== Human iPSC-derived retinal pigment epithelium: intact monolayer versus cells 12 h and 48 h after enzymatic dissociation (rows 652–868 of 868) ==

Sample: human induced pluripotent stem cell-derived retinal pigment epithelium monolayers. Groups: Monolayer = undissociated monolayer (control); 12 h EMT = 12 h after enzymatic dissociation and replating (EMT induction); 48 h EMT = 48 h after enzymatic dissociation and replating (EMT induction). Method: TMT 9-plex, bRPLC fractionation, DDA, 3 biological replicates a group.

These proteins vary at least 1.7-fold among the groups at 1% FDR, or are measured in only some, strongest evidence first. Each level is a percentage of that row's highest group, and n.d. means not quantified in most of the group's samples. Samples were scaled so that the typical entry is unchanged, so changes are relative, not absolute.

Gene	Description	Monolayer	12 h EMT	48 h EMT
ENAH	Protein enabled homolog	55	74	100
PRDX3	Thioredoxin-dependent peroxide reductase, mitochondrial	100	74	55
METAP1	Methionine aminopeptidase 1	55	65	100
RPL23A	Large ribosomal subunit protein uL23	49	69	100
AGA	N(4)-(beta-N-acetylglucosaminyl)-L-asparaginase	100	77	55
RLBP1	Retinaldehyde-binding protein 1	100	81	56
PPFIBP2	Liprin-beta-2	100	76	55
ACSS1	Acetyl-coenzyme A synthetase 2-like, mitochondrial	100	76	55
DHPS	Deoxyhypusine synthase	55	77	100
CPXM1	Probable carboxypeptidase X1	100	52	60
SCD	Stearoyl-CoA desaturase	56	63	100
ANXA2/ANXA2P2	Annexin A2	55	70	100
EEF1G	Elongation factor 1-gamma	56	89	100
POLE3	DNA polymerase epsilon subunit 3	53	88	100
OCA2	P protein	100	80	51
NOTCH1	Neurogenic locus notch homolog protein 1	100	53	53
RPL37A	Large ribosomal subunit protein eL43	49	62	100
RNASET2	Ribonuclease T2	100	79	55
SCARB2	Lysosome membrane protein 2	100	77	55
RBP1	Retinol-binding protein 1	100	80	55
SOX4/SOX12	Transcription factor SOX-4	100	52	72
RDH5	Retinol dehydrogenase 5	100	81	54
KANK3	KN motif and ankyrin repeat domain-containing protein 3	100	75	50
BCCIP	BRCA2 and CDKN1A-interacting protein	55	83	100
S100A4	Protein S100-A4	51	66	100
SMS	Spermine synthase	56	71	100
ETS1	Protein C-ets-1	54	100	50
NOL7	U3 small nucleolar RNA-associated protein NOL7	55	88	100
SLC17A5	Sialin	100	77	55
ASNS	Asparagine synthetase [glutamine-hydrolyzing]	56	59	100
DCN	Decorin	100	57	59
COL9A2	Collagen alpha-2(IX) chain	100	76	56
ITGB4	Integrin beta-4	100	58	57
RABGAP1L	Rab GTPase-activating protein 1-like	100	74	56
DPYD	Dihydropyrimidine dehydrogenase [NADP(+)]	100	81	56
NAV3	Neuron navigator 3	100	83	56
PNP	Purine nucleoside phosphorylase	57	97	100
ITGB6	Integrin beta-6	55	63	100
NGDN	Neuroguidin	56	88	100
P2RX4	P2X purinoceptor 4	100	70	56
TSPAN8	Tetraspanin-8	100	76	55
RRAGB	Ras-related GTP-binding protein B	100	65	52
MAN2B1	Lysosomal alpha-mannosidase	100	75	56
DNMT3A	DNA (cytosine-5)-methyltransferase 3A	100	66	54
FTSJ1	tRNA (cytidine(32)/guanosine(34)-2'-O)-methyltransferase	52	74	100
POLR1E	DNA-directed RNA polymerase I subunit RPA49	56	90	100
ADD3	Gamma-adducin	100	77	56
NUDC	Nuclear migration protein nudC	56	82	100
PHLDB2	Pleckstrin homology-like domain family B member 2	54	69	100
JCAD	Junctional cadherin 5-associated protein	100	74	56
TECPR1	Tectonin beta-propeller repeat-containing protein 1	100	70	53
UTP15	U3 small nucleolar RNA-associated protein 15 homolog	57	91	100
RPL18	Large ribosomal subunit protein eL18	56	73	100
ENPP2	Autotaxin	100	56	84
PCDH7	Protocadherin-7	100	57	95
GTF2H2C/GTF2H2	General transcription factor IIH subunit 2-like protein	56	100	76
OLFML3	Olfactomedin-like protein 3	100	56	73
PLD3	5'-3' exonuclease PLD3	100	73	56
MYO7A	Unconventional myosin-VIIa	100	76	56
MT1X	Metallothionein-1X	100	83	48
MYH7	Myosin-7	100	56	55
LSR	Lipolysis-stimulated lipoprotein receptor	100	73	56
ATAD2	ATPase family AAA domain-containing protein 2	54	87	100
ITM2B	Integral membrane protein 2B	100	57	56
GNA13	Guanine nucleotide-binding protein subunit alpha-13	100	73	56
SLIT2	Slit homolog 2 protein	100	79	55
GAB1	GRB2-associated-binding protein 1	100	76	56
SLC24A5	Sodium/potassium/calcium exchanger 5	100	70	53
PHYHD1	Phytanoyl-CoA dioxygenase domain-containing protein 1	100	81	57
MAOB	Amine oxidase [flavin-containing] B	100	74	56
STK10	Serine/threonine-protein kinase 10	57	91	100
STRA6	Receptor for retinol uptake STRA6	100	57	60
PLEKHB1	Pleckstrin homology domain-containing family B member 1	100	69	54
HEATR3	HEAT repeat-containing protein 3	57	91	100
LEPROTL1	Leptin receptor overlapping transcript-like 1	100	78	55
PDLIM7	PDZ and LIM domain protein 7	56	70	100
MTCL2	Microtubule cross-linking factor 2	57	68	100
NAA10	N-alpha-acetyltransferase 10	56	82	100
PPM1G	Protein phosphatase 1G	56	83	100
PDCD2	Programmed cell death protein 2	57	100	74
TSHZ2	Teashirt homolog 2	100	52	66
GNAO1	Guanine nucleotide-binding protein G(o) subunit alpha	100	71	55
BTD	Biotinidase	100	77	56
LPGAT1	Acyl-CoA:lysophosphatidylglycerol acyltransferase 1	100	70	51
RNASE1	Ribonuclease pancreatic	100	49	46
HEXA	Beta-hexosaminidase subunit alpha	100	79	56
HSP90AB2P	Putative heat shock protein HSP 90-beta 2	53	85	100
ADCK5	Uncharacterized aarF domain-containing protein kinase 5	100	49	93
SLC26A11	Sodium-independent sulfate anion transporter	100	78	57
HIBADH	3-hydroxyisobutyrate dehydrogenase, mitochondrial	100	83	57
ATP5IF1	ATPase inhibitor, mitochondrial	100	93	46
ALDH6A1	Methylmalonate-semialdehyde/malonate-semialdehyde dehydrogenase [acylating], mitochondrial	100	78	57
CCN3	CCN family member 3	55	65	100
PRCP	Lysosomal Pro-X carboxypeptidase	100	81	57
PLXDC2	Plexin domain-containing protein 2	83	56	100
CCDC25	Coiled-coil domain-containing protein 25	59	57	100
SLC18B1	MFS-type transporter SLC18B1	100	71	51
CRELD1	Protein disulfide isomerase CRELD1	100	76	57
TRAF7	E3 ubiquitin-protein ligase TRAF7	100	50	58
MCMBP	Mini-chromosome maintenance complex-binding protein	57	87	100
MYBBP1A	Myb-binding protein 1A	57	69	100
SIAE	Sialate O-acetylesterase	100	77	57
CCND1	G1/S-specific cyclin-D1	56	100	75
SNTB1	Beta-1-syntrophin	100	78	57
EPB41	Protein 4.1	100	78	57
ROBO1	Roundabout homolog 1	100	57	66
BASP1	Brain acid soluble protein 1	100	56	36
CTBS	Di-N-acetylchitobiase	100	83	57
RPL15	Large ribosomal subunit protein eL15	55	65	100
TANC2	Protein TANC2	100	81	55
GSTM2	Glutathione S-transferase Mu 2	100	80	57
RPL27	Large ribosomal subunit protein eL27	57	77	100
NRBP2	Nuclear receptor-binding protein 2	100	77	57
POLR1G	DNA-directed RNA polymerase I subunit RPA34	52	68	100
ISG20L2	Interferon-stimulated 20 kDa exonuclease-like 2	55	100	83
GPRC5C	G-protein coupled receptor family C group 5 member C	100	58	66
LUZP1	Leucine zipper protein 1	58	88	100
CNTN3	Contactin-3	100	50	62
IPO7	Importin-7	58	87	100
LAMP1	Lysosome-associated membrane glycoprotein 1	100	75	57
GFAP	Glial fibrillary acidic protein	100	30	46
PWP2	Periodic tryptophan protein 2 homolog	58	92	100
TMEM192	Transmembrane protein 192	100	78	57
TIMP1	Metalloproteinase inhibitor 1	57	100	93
OSBPL1A	Oxysterol-binding protein-related protein 1	100	77	57
VPS54	Vacuolar protein sorting-associated protein 54	76	52	100
MVP	Major vault protein	58	70	100
BTN3A3/BTN3A1	Butyrophilin subfamily 3 member A3	100	75	57
ECM1	Extracellular matrix protein 1	54	83	100
GDF15	Growth/differentiation factor 15	100	49	58
FHL3	Four and a half LIM domains protein 3	57	95	100
KPNA3	Importin subunit alpha-4	58	78	100
GPAT3	Glycerol-3-phosphate acyltransferase 3	58	100	75
PPP2R1B	Serine/threonine-protein phosphatase 2A 65 kDa regulatory subunit A beta isoform	54	100	83
CHST11/CHST13/CHST12	Carbohydrate sulfotransferase 11	65	100	49
WHR1	Winged helix repair factor 1	100	56	53
ILVBL	2-hydroxyacyl-CoA lyase 2	100	83	58
NIP7	60S ribosome subunit biogenesis protein NIP7 homolog	48	91	100
GIMAP8	GTPase IMAP family member 8	46	100	70
MTUS2	Microtubule-associated tumor suppressor candidate 2	100	79	53
DNAAF4	Dynein axonemal assembly factor 4	100	64	50
KIFC1	Kinesin-like protein KIFC1	55	53	100
RPL34	Large ribosomal subunit protein eL34	55	64	100
GRAMD2B	GRAM domain-containing protein 2B	100	80	58
GINM1	Glycoprotein integral membrane protein 1	100	67	52
NUDT15	Nucleotide triphosphate diphosphatase NUDT15	53	68	100
MAGED1	Melanoma-associated antigen D1	58	65	100
BAZ1A	Bromodomain adjacent to zinc finger domain protein 1A	57	100	100
PTAR1	Protein prenyltransferase alpha subunit repeat-containing protein 1	54	88	100
SLX9	Ribosome biogenesis protein SLX9 homolog	55	100	93
TTYH3	Protein tweety homolog 3	100	74	56
KDM4C	Lysine-specific demethylase 4C	100	39	49
MTPN	Myotrophin	64	100	42
RBM23	Probable RNA-binding protein 23	69	56	100
CES1	Liver carboxylesterase 1	100	80	58
RPS24	Small ribosomal subunit protein eS24	53	64	100
ZC3H8	Zinc finger CCCH domain-containing protein 8	55	95	100
FTH1	Ferritin heavy chain	100	81	55
TSKU	Tsukushi	100	53	58
TNRC6B	Trinucleotide repeat-containing gene 6B protein	54	67	100
BRPF1	Peregrin	100	56	96
ZDHHC7	Palmitoyltransferase ZDHHC7	57	72	100
RBM38/RBM24	RNA-binding protein 38	54	100	89
CPSF3	Cleavage and polyadenylation specificity factor subunit 3	54	62	100
POSTN	Periostin	100	54	54
FOLR1	Folate receptor alpha	100	56	55
LDHD	Probable D-lactate dehydrogenase, mitochondrial	100	77	53
CEP350	Centrosome-associated protein 350	100	55	54
PRPF18	Pre-mRNA-splicing factor 18	57	73	100
TSPAN13	Tetraspanin-13	100	59	57
CLCN2	Chloride channel protein 2	100	68	53
GEM	GTP-binding protein GEM	57	100	68
KMT2B	Histone-lysine N-methyltransferase 2B	53	84	100
COX17	Cytochrome c oxidase copper chaperone	100	77	55
CUSTOS	Protein CUSTOS	55	100	93
NPR3	Atrial natriuretic peptide receptor 3	56	68	100
EIF1AD	Probable RNA-binding protein EIF1AD	52	100	75
PDIA2	Protein disulfide-isomerase A2	100	81	54
CAVIN2	Caveolae-associated protein 2	53	90	100
ZNF106	Zinc finger protein 106	56	79	100
ZWILCH	Protein zwilch homolog	55	75	100
HMGN5	High mobility group nucleosome-binding domain-containing protein 5	100	80	56
MEGF6	Multiple epidermal growth factor-like domains protein 6	100	53	68
TIMM10	Mitochondrial import inner membrane translocase subunit Tim10	91	100	52
EPB41L4B	Band 4.1-like protein 4B	100	62	56
BCL9L	B-cell CLL/lymphoma 9-like protein	53	100	69
PAIP2	Polyadenylate-binding protein-interacting protein 2	48	63	100
DSN1	Kinetochore-associated protein DSN1 homolog	55	67	100
TGDS	dTDP-D-glucose 4,6-dehydratase	100	66	56
PSME3IP1	PSME3-interacting protein	56	71	100
KIAA1328	Protein hinderin	100	54	59
SP4	Transcription factor Sp4	100	84	56
ATP5PF	ATP synthase peripheral stalk subunit F6, mitochondrial	100	79	52
RNF130	E3 ubiquitin-protein ligase RNF130	100	57	57
SCAMP5	Secretory carrier-associated membrane protein 5	100	80	56
PIK3CB	Phosphatidylinositol 4,5-bisphosphate 3-kinase catalytic subunit beta isoform	100	56	56
COL1A2	Collagen alpha-2(I) chain	100	38	38
CDK5RAP1	Mitochondrial tRNA methylthiotransferase CDK5RAP1	71	57	100
CHURC1	Protein Churchill	47	63	100
MCL1	Induced myeloid leukemia cell differentiation protein Mcl-1	100	78	49
TDP2	Tyrosyl-DNA phosphodiesterase 2	50	78	100
CLTCL1	Clathrin heavy chain 2	100	57	80
MED13L	Mediator of RNA polymerase II transcription subunit 13-like	55	100	88
CEBPG	CCAAT/enhancer-binding protein gamma	51	100	54
ERICH5	Glutamate-rich protein 5	55	54	100
RNF181	E3 ubiquitin-protein ligase RNF181	55	62	100
RHBDD3	Rhomboid domain-containing protein 3	100	74	54
RAD18	E3 ubiquitin-protein ligase RAD18	50	78	100
MPP1	55 kDa erythrocyte membrane protein	53	76	100
RPE/RPEL1	Ribulose-phosphate 3-epimerase	100	54	75
MEN1	Menin	54	80	100
CENPC	Centromere protein C	100	54	56
TIMM8A	Mitochondrial import inner membrane translocase subunit Tim8 A	100	60	50
FAM32A	Protein FAM32A	55	100	65
YIPF1	Protein YIPF1	100	57	76
XIRP1	Xin actin-binding repeat-containing protein 1	56	100	60
CLTA	Clathrin light chain A	57	61	100